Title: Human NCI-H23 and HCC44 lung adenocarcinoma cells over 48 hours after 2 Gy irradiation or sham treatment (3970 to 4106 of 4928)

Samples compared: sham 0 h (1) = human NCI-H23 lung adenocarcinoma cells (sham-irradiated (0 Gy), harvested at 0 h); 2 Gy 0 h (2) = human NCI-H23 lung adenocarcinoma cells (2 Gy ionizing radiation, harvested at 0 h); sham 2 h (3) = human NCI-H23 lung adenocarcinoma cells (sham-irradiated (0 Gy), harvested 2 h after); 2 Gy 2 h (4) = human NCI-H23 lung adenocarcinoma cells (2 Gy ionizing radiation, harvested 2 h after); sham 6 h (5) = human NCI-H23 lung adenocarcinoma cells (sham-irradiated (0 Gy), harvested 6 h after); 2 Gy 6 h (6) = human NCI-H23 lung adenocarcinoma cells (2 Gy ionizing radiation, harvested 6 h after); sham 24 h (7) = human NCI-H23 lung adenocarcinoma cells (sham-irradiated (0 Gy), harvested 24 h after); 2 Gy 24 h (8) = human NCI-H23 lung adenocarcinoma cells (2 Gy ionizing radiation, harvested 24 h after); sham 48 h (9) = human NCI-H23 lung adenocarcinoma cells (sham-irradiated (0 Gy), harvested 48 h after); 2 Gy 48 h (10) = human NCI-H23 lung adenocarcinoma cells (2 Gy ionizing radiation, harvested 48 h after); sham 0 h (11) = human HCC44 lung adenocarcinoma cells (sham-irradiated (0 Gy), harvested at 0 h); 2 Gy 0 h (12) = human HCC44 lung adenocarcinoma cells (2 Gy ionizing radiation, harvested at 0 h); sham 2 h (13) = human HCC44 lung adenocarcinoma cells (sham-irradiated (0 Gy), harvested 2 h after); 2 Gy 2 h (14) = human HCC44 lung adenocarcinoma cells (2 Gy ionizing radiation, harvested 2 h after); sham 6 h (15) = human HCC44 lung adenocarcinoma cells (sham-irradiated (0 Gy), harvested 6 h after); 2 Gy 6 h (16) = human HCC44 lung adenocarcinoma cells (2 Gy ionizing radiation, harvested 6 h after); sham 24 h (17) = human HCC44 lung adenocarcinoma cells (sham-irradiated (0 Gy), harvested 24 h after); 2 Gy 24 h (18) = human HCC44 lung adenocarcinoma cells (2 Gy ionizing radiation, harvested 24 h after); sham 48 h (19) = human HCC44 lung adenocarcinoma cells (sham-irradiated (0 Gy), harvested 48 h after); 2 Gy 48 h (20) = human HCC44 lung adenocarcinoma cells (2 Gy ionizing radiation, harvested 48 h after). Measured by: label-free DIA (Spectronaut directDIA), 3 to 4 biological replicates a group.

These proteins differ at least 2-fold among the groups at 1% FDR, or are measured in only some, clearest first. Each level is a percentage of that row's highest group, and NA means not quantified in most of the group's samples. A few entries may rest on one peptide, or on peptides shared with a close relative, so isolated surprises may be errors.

Symbol	Protein name	sham 0 h (1)	2 Gy 0 h (2)	sham 2 h (3)	2 Gy 2 h (4)	sham 6 h (5)	2 Gy 6 h (6)	sham 24 h (7)	2 Gy 24 h (8)	sham 48 h (9)	2 Gy 48 h (10)	sham 0 h (11)	2 Gy 0 h (12)	sham 2 h (13)	2 Gy 2 h (14)	sham 6 h (15)	2 Gy 6 h (16)	sham 24 h (17)	2 Gy 24 h (18)	sham 48 h (19)	2 Gy 48 h (20)
YTHDC2	3'-5' RNA helicase YTHDC2	46	48	52	62	53	52	55	63	65	59	74	81	100	73	74	84	80	83	65	86
TMEM147	BOS complex subunit TMEM147	79	76	56	73	67	64	62	57	56	49	93	89	92	79	84	100	77	86	65	89
WBP4	WW domain-binding protein 4	81	63	100	76	51	79	79	67	58	77	42	51	55	57	62	38	55	32	54	50
SAMHD1	Deoxynucleoside triphosphate triphosphohydrolase SAMHD1	53	55	75	81	67	85	89	100	84	91	48	40	60	49	49	49	70	40	56	48
THOC3	THO complex subunit 3	100	54	55	60	54	60	63	63	59	57	47	43	35	35	44	37	36	49	39	35
HSCB	Iron-sulfur cluster co-chaperone protein HscB	60	64	47	47	49	45	44	41	40	38	61	62	57	62	66	60	68	80	100	86
NOPCHAP1	NOP protein chaperone 1	64	68	100	80	73	78	71	67	45	61	52	54	58	65	58	57	51	29	48	27
CNOT7	CCR4-NOT transcription complex subunit 7	78	81	84	81	83	93	89	95	100	93	47	52	78	68	68	74	82	67	57	80
STYK1	Tyrosine-protein kinase STYK1	98	100	74	83	95	97	65	76	89	87	33	NA	NA	53	NA	NA	NA	NA	NA	NA
METTL14	N(6)-adenosine-methyltransferase non-catalytic subunit METTL14	49	37	47	55	41	36	47	37	65	92	92	100	84	68	99	91	90	70	87	84
SLC25A23	Mitochondrial adenyl nucleotide antiporter SLC25A23	100	79	63	88	93	75	73	67	82	68	44	70	40	49	41	46	45	51	49	56
CDH10	Cadherin-10	67	79	66	58	82	81	81	100	99	81	NA	NA	NA	23	NA	NA	NA	NA	NA	NA
NOL11	Nucleolar protein 11	100	39	38	37	37	37	37	37	26	24	46	58	54	53	62	60	39	51	33	34
PANK4	4'-phosphopantetheine phosphatase	39	38	47	50	41	50	61	69	100	98	37	43	39	38	37	38	61	34	46	37
POLR1B	DNA-directed RNA polymerase I subunit RPA2	100	60	72	62	66	66	85	80	56	50	51	58	50	48	45	50	53	56	44	48
SOD2	Superoxide dismutase [Mn], mitochondrial	44	30	31	35	26	41	32	33	29	42	71	78	35	48	66	44	43	59	100	60
RPL37A	Large ribosomal subunit protein eL43	53	47	54	71	56	57	55	55	61	54	88	84	100	73	80	78	69	73	59	76
PCCB	Propionyl-CoA carboxylase beta chain, mitochondrial	71	67	50	51	58	51	54	61	100	76	56	50	45	51	46	46	49	55	67	85
RPP14	Ribonuclease P protein subunit p14	98	68	95	93	100	86	88	83	76	70	57	53	62	61	58	56	65	57	48	50
SNX24	Sorting nexin-24	67	60	55	81	65	66	53	63	60	100	29	NA	29	25	NA	20	28	22	20	27
TMEM87B	Transmembrane protein 87B	92	100	78	74	76	91	87	88	89	92	61	37	48	57	51	54	53	63	43	61
NSD2	Histone-lysine N-methyltransferase NSD2	78	64	63	65	62	52	56	52	43	38	98	92	84	77	100	62	70	93	62	60
IRGQ	Immunity-related GTPase family Q protein	39	51	65	61	46	56	59	58	58	66	87	97	73	79	94	79	100	61	83	49
RRP36	Ribosomal RNA processing protein 36 homolog	100	37	49	36	38	42	45	29	24	19	28	50	30	31	38	30	38	41	44	37
A0A6Q8PF18	RING-type E3 ubiquitin transferase	89	78	100	59	75	79	80	67	70	69	51	36	51	72	67	56	79	61	95	81
PPP4C	Serine/threonine-protein phosphatase 4 catalytic subunit	53	56	92	78	59	85	81	97	91	100	40	36	63	54	60	48	75	49	60	36
UBXN7	UBX domain-containing protein 7	54	50	67	52	54	71	74	71	92	100	41	45	41	46	55	43	81	47	85	54
PPID	Peptidyl-prolyl cis-trans isomerase D	50	55	68	63	49	62	60	63	72	78	79	78	78	81	85	88	95	81	100	82
RPF2	Ribosome production factor 2 homolog	47	35	27	31	35	25	32	28	36	24	56	100	45	36	53	49	51	63	49	63
COPS8	COP9 signalosome complex subunit 8	79	77	100	86	83	96	85	84	85	86	53	47	51	50	55	51	66	41	50	43
LSG1	Large subunit GTPase 1 homolog	72	66	58	72	68	58	54	56	50	51	98	100	91	84	86	95	68	86	67	78
UBA6	Ubiquitin-like modifier-activating enzyme 6	51	51	68	66	54	72	75	84	100	95	46	42	45	44	45	49	68	41	49	40
ARHGAP31	Rho GTPase-activating protein 31	NA	NA	NA	34	NA	NA	NA	NA	NA	NA	82	46	85	72	76	78	100	66	81	75
BMP2K	BMP-2-inducible protein kinase	34	31	35	36	29	32	39	38	31	35	90	70	79	78	73	81	72	100	56	80
SPAG7	Sperm-associated antigen 7	70	83	90	62	69	86	83	72	96	100	44	53	48	61	58	47	74	50	81	55
BSG	Basigin	38	55	47	40	46	42	44	42	42	43	61	52	52	67	62	64	70	77	100	78
MED30	Mediator of RNA polymerase II transcription subunit 30	66	62	100	47	51	60	66	51	57	63	40	37	35	44	49	46	54	47	74	59
INTS2	Integrator complex subunit 2	100	89	80	78	81	81	80	76	57	53	92	74	69	74	75	74	58	73	46	52
EIF2B3	Translation initiation factor eIF2B subunit gamma	62	63	69	84	66	88	90	100	93	96	50	58	50	46	52	49	71	42	53	39
TXNDC9	Thioredoxin domain-containing protein 9	67	67	82	93	71	100	94	100	82	96	55	61	53	51	57	54	63	38	46	42
DHODH	Dihydroorotate dehydrogenase (quinone), mitochondrial	98	100	77	72	85	82	72	75	81	73	56	61	48	58	56	56	54	58	74	70
TARDBP	TAR DNA-binding protein 43	100	78	69	65	61	69	69	56	46	44	90	91	68	70	79	69	57	71	53	58
GPS2	G protein pathway suppressor 2	61	60	59	63	62	61	55	53	53	46	95	84	84	94	96	86	87	96	100	97
TADA1	Transcriptional adapter 1	43	54	45	49	34	32	46	51	63	54	100	100	82	58	81	93	85	86	67	72
GMEB1	Glucocorticoid modulatory element-binding protein 1	76	100	90	71	81	92	79	74	93	91	44	51	45	46	47	51	49	46	70	53
ATP6V1H	V-type proton ATPase subunit H	80	87	76	85	80	90	91	98	100	89	78	64	63	50	58	58	63	62	49	61
FDX1	Adrenodoxin, mitochondrial	50	52	40	39	40	38	42	36	36	37	58	55	47	59	55	51	67	68	100	72
DNMT1	DNA (cytosine-5)-methyltransferase 1	87	67	61	69	63	61	66	61	48	48	100	91	90	91	93	97	74	89	69	77
SLC37A4	Glucose-6-phosphate exchanger SLC37A4	58	55	41	47	54	46	48	53	72	52	69	64	66	72	66	76	69	74	84	100
MDN1	Midasin	58	61	50	62	57	52	52	52	53	48	100	95	73	76	88	75	75	93	80	84
MIEN1	Migration and invasion enhancer 1	70	82	88	72	64	95	96	91	90	100	54	40	37	40	54	49	63	47	76	48
MSRB3	Methionine-R-sulfoxide reductase B3	46	63	40	47	45	45	44	38	38	44	53	65	58	73	64	66	69	71	100	71
HSP90AA1	Heat shock protein HSP 90-alpha	58	64	92	81	69	91	90	100	100	99	47	46	49	45	50	48	75	50	56	41
AKAP8	A-kinase anchor protein 8	76	42	54	44	41	42	48	39	36	34	84	100	71	78	94	67	76	90	74	71
GTF2A2	Transcription initiation factor IIA subunit 2	79	80	96	86	82	98	95	86	100	96	64	61	54	64	62	55	77	49	62	40
RABEP1	Rab GTPase-binding effector protein 1	46	44	55	53	49	63	67	72	82	100	39	47	37	40	44	40	60	36	56	36
RFXAP	Regulatory factor X-associated protein	57	43	80	30	25	48	59	39	37	48	58	69	53	58	70	68	62	67	100	62
RAB24	Ras-related protein Rab-24	100	97	67	79	93	89	81	89	93	85	61	59	51	65	49	55	56	63	59	65
APLF	Aprataxin and PNK-like factor	43	40	47	25	39	42	50	40	36	50	NA	NA	NA	100	NA	NA	NA	NA	89	NA
GNPTAB	N-acetylglucosamine-1-phosphotransferase subunits alpha/beta	42	64	48	43	47	44	53	50	44	51	84	93	77	78	73	85	87	90	100	85
NDUFAF1	Complex I intermediate-associated protein 30, mitochondrial	79	82	57	65	71	55	52	52	53	48	98	100	91	82	90	94	84	92	79	98
PDCD6IP	Programmed cell death 6-interacting protein	72	70	82	85	77	91	87	95	100	94	58	69	52	58	59	55	70	48	52	49
FUBP3	Far upstream element-binding protein 3	93	75	59	65	72	59	61	54	47	48	93	100	82	91	92	81	62	81	58	61
PSMA3	Proteasome subunit alpha type-3	46	47	73	58	55	83	70	77	84	100	34	34	44	45	44	44	61	38	51	35
NCBP3	Nuclear cap-binding protein subunit 3	100	51	53	45	54	49	57	47	34	35	44	47	33	37	42	30	37	47	41	39
MED22	Mediator of RNA polymerase II transcription subunit 22	71	67	100	51	59	71	76	59	60	65	44	40	40	56	59	52	58	50	88	64
VPS72	Vacuolar protein sorting-associated protein 72 homolog	100	47	64	45	41	49	43	38	27	23	54	63	46	46	49	47	43	61	40	32
ADGRE5	Adhesion G protein-coupled receptor E5	44	62	47	42	50	45	49	43	40	39	64	67	55	64	58	65	70	83	100	73
IRF2	Interferon regulatory factor 2	46	44	46	34	37	27	35	32	41	26	82	61	68	67	73	74	80	100	92	73
SLC25A14	Brain mitochondrial carrier protein 1	100	98	66	80	81	75	67	74	75	76	44	47	67	65	47	56	56	60	43	46
KCTD10	BTB/POZ domain-containing adapter for CUL3-mediated RhoA degradation protein 3	41	48	44	57	43	53	46	59	33	53	77	70	100	72	63	89	73	70	68	73
BCL9L	B-cell CLL/lymphoma 9-like protein	68	76	100	66	73	78	61	47	43	52	52	53	68	78	77	74	69	60	83	68
SBF1	Myotubularin-related protein 5	40	38	47	59	40	50	54	72	86	71	64	59	100	72	69	83	79	79	68	96
GAR1	H/ACA ribonucleoprotein complex subunit 1	100	50	54	49	50	47	51	48	44	40	44	51	37	41	46	40	31	41	30	27
MOSPD1	Motile sperm domain-containing protein 1	61	NA	NA	38	42	47	NA	NA	54	34	81	100	90	92	81	81	66	78	67	69
HOOK2	Protein Hook homolog 2	NA	42	57	45	42	45	55	94	100	77	NA	37	NA	NA	22	NA	79	35	37	41
AEBP2	Zinc finger protein AEBP2	73	71	100	87	85	94	91	90	57	61	46	47	57	54	56	58	60	56	58	53
YY1	Transcriptional repressor protein YY1	77	52	50	51	51	53	53	47	48	44	100	89	81	77	98	90	72	80	67	75
PSMD8	26S proteasome non-ATPase regulatory subunit 8	61	54	83	79	69	85	86	96	100	98	47	48	57	56	57	54	66	45	56	43
CHCHD1	Small ribosomal subunit protein mS37	81	75	76	51	62	50	65	47	50	44	67	73	53	72	71	66	68	91	100	78
AHR	Aryl hydrocarbon receptor	39	41	59	64	48	60	60	63	89	72	69	63	77	71	71	72	100	74	96	94
RSAD1	Radical S-adenosyl methionine domain-containing protein 1, mitochondrial	100	82	65	70	86	67	73	84	87	78	66	57	58	59	49	54	44	50	50	53
NRM	Nurim	100	51	32	42	48	33	49	32	36	23	62	88	57	50	66	56	63	74	63	66
TAF8	Transcription initiation factor TFIID subunit 8	78	74	100	55	67	65	81	56	63	71	51	48	37	49	48	42	45	44	56	44
FASN	Fatty acid synthase	48	49	63	67	57	70	73	91	100	97	47	55	42	42	42	45	79	48	77	59
ASPSCR1	Tether containing UBX domain for GLUT4	56	54	76	74	62	73	79	86	88	100	51	39	58	52	59	55	79	58	72	56
PSMA4	Proteasome subunit alpha type-4	52	55	82	59	58	77	77	83	87	100	34	35	42	43	46	41	64	39	53	36
ELAVL1	ELAV-like protein 1	98	61	34	46	58	38	44	33	27	23	73	100	52	62	65	51	49	67	48	56
PGM2	Phosphopentomutase	52	52	71	75	57	72	73	90	100	97	47	42	41	39	40	47	71	42	52	40
ENDOD1	Endonuclease domain-containing 1 protein	49	58	55	49	49	56	50	52	56	68	67	100	81	80	81	82	74	73	90	82
WDR59	GATOR2 complex protein WDR59	45	48	49	58	48	57	58	63	68	70	62	65	100	78	78	87	77	83	71	87
TMEM39B	Transmembrane protein 39B	73	65	55	72	76	53	58	60	39	43	100	89	85	70	76	85	62	72	64	76
CDC23	Cell division cycle protein 23 homolog	100	80	84	87	74	79	81	74	63	67	72	67	67	69	75	74	68	63	48	47
CAPN5	Calpain-5	63	74	43	54	69	53	63	72	100	85	52	50	45	50	42	48	60	75	62	72
PIN4	Peptidyl-prolyl cis-trans isomerase NIMA-interacting 4	82	100	90	75	93	74	83	66	73	67	47	45	44	53	56	52	47	47	60	58
AZI2	5-azacytidine-induced protein 2	64	59	69	71	58	98	100	91	82	82	29	NA	64	50	37	39	46	48	48	43
ASCC2	Activating signal cointegrator 1 complex subunit 2	48	45	60	66	58	60	57	61	62	75	74	75	100	84	85	77	72	67	58	81
RPL36A	Large ribosomal subunit protein eL42	52	49	55	67	62	52	56	57	63	55	89	93	100	77	82	90	69	76	63	79
ATP2B1	Plasma membrane calcium-transporting ATPase 1	80	91	71	69	86	84	80	83	100	88	59	63	48	57	56	55	47	53	55	56
NUP98	Nuclear pore complex protein Nup98-Nup96	100	78	73	70	69	65	77	67	61	52	74	75	53	57	68	61	50	66	44	45
POLR2C	DNA-directed RNA polymerase II subunit RPB3	100	53	68	61	61	67	79	65	35	36	56	53	46	47	53	47	51	46	40	31
MLF1	Myeloid leukemia factor 1	67	41	63	63	55	50	83	100	77	80	NA	NA	38	50	25	48	36	NA	33	41
SORBS3	Vinexin	79	85	88	91	95	89	100	87	79	69	44	25	50	52	45	45	57	63	77	81
PBX1	Pre-B-cell leukemia transcription factor 1	38	25	41	47	26	29	35	40	27	21	52	30	31	60	60	43	51	69	100	69
SCUBE1/SCUBE2	Signal peptide, CUB and EGF-like domain-containing protein 1	NA	NA	NA	NA	NA	NA	NA	NA	NA	NA	44	NA	23	38	NA	27	55	62	100	83
PSMB3	Proteasome subunit beta type-3	42	43	71	57	53	80	67	76	83	100	36	32	36	38	39	38	54	36	46	34
DNA2	DNA replication ATP-dependent helicase/nuclease DNA2	69	69	77	97	72	100	90	81	55	62	34	NA	25	38	45	24	30	26	26	33
NME7	Nucleoside diphosphate kinase homolog 7	44	44	52	71	50	56	60	75	78	62	81	78	93	59	86	80	100	72	78	77
FRMD3	FERM domain-containing protein 3	52	33	22	58	24	28	41	33	40	78	78	54	93	65	82	100	77	85	65	80
BCL2L11	Bcl-2-like protein 11	37	54	39	46	38	48	41	36	34	38	50	58	41	50	63	56	74	73	100	83
SOWAHC	Ankyrin repeat domain-containing protein SOWAHC	73	66	77	82	70	84	86	85	98	100	64	67	73	75	69	69	60	54	58	43
NFYB	Nuclear transcription factor Y subunit beta	87	57	100	40	42	65	68	53	66	71	55	47	27	47	37	36	54	40	93	45
TIGD1	Tigger transposable element-derived protein 1	39	45	45	45	37	58	21	29	49	NA	56	NA	100	75	74	72	47	65	72	78
UBE4A	Ubiquitin conjugation factor E4 A	64	58	78	85	69	86	79	100	87	97	46	36	67	56	51	52	77	47	58	47
RPS24	Small ribosomal subunit protein eS24	54	52	57	67	58	49	51	52	53	56	100	89	98	81	82	84	67	71	60	70
HSDL1	Inactive hydroxysteroid dehydrogenase-like protein 1	100	96	67	71	90	84	76	81	98	87	66	63	49	58	51	56	52	57	66	74
ZBTB7B	Zinc finger and BTB domain-containing protein 7B	100	63	78	61	39	60	60	46	53	58	37	28	43	49	49	38	41	52	45	33
PSEN2	Presenilin-2	88	100	78	74	75	83	79	75	66	71	50	35	51	51	47	53	51	51	49	52
RPS12	Small ribosomal subunit protein eS12	56	55	66	59	48	60	60	54	56	57	92	96	81	85	93	82	78	70	100	78
PSMA2	Proteasome subunit alpha type-2	44	48	78	62	53	82	73	81	79	100	35	36	40	44	43	42	65	33	55	32
ZYX	Zyxin	94	100	100	91	85	94	89	79	69	80	67	72	54	71	67	54	57	51	58	41
RNASEH1	Ribonuclease H1	60	47	43	52	58	51	49	50	53	47	100	77	85	85	84	85	77	93	62	68
KIT	Mast/stem cell growth factor receptor Kit	78	100	76	84	88	93	73	57	43	36	NA	NA	NA	81	NA	66	NA	NA	NA	NA
RANBP3	Ran-binding protein 3	54	56	87	67	58	92	75	85	84	100	36	36	51	45	50	41	82	37	51	30
KDM4B	Lysine-specific demethylase 4B	66	49	54	59	58	52	60	56	57	44	87	63	81	79	83	85	79	80	79	100
IMPA1	Inositol monophosphatase 1	53	50	65	67	49	65	70	83	83	100	43	53	49	50	54	47	65	46	59	58
SMARCA5	SWI/SNF-related matrix-associated actin-dependent regulator of chromatin subfamily A member 5	60	39	35	39	45	38	43	42	50	42	92	100	77	72	97	74	68	88	57	66
DR1	Protein Dr1	70	68	100	49	56	77	67	63	76	80	39	45	38	36	35	34	55	30	48	25
RPL29	Large ribosomal subunit protein eL29	42	43	59	37	51	47	52	54	50	52	74	100	79	76	82	79	62	67	61	59
CDC26	Anaphase-promoting complex subunit CDC26	100	49	85	35	33	51	63	55	34	24	69	59	38	51	52	57	51	60	54	38
PNPLA8	Calcium-independent phospholipase A2-gamma	75	80	53	53	71	64	64	69	100	85	54	51	49	56	45	50	50	60	62	62
GPR37	Prosaposin receptor GPR37	45	43	54	41	39	53	68	74	100	67	NA	NA	26	37	NA	NA	NA	NA	NA	NA
PRC1	Protein regulator of cytokinesis 1	76	65	70	76	74	76	77	100	60	64	67	63	64	69	60	92	48	71	43	53
RAE1	mRNA export factor RAE1	79	64	62	64	60	56	64	55	48	48	100	92	85	84	95	84	67	79	55	63
YOD1	Ubiquitin thioesterase OTU1	41	45	29	46	51	39	33	60	51	50	92	97	97	83	100	94	87	64	66	70
ELP5	Elongator complex protein 5	79	59	72	61	31	100	88	89	95	52	NA	NA	NA	60	NA	NA	NA	NA	NA	NA
CENPS	Centromere protein S	100	89	93	58	85	71	76	53	69	79	37	28	38	52	63	51	56	37	55	41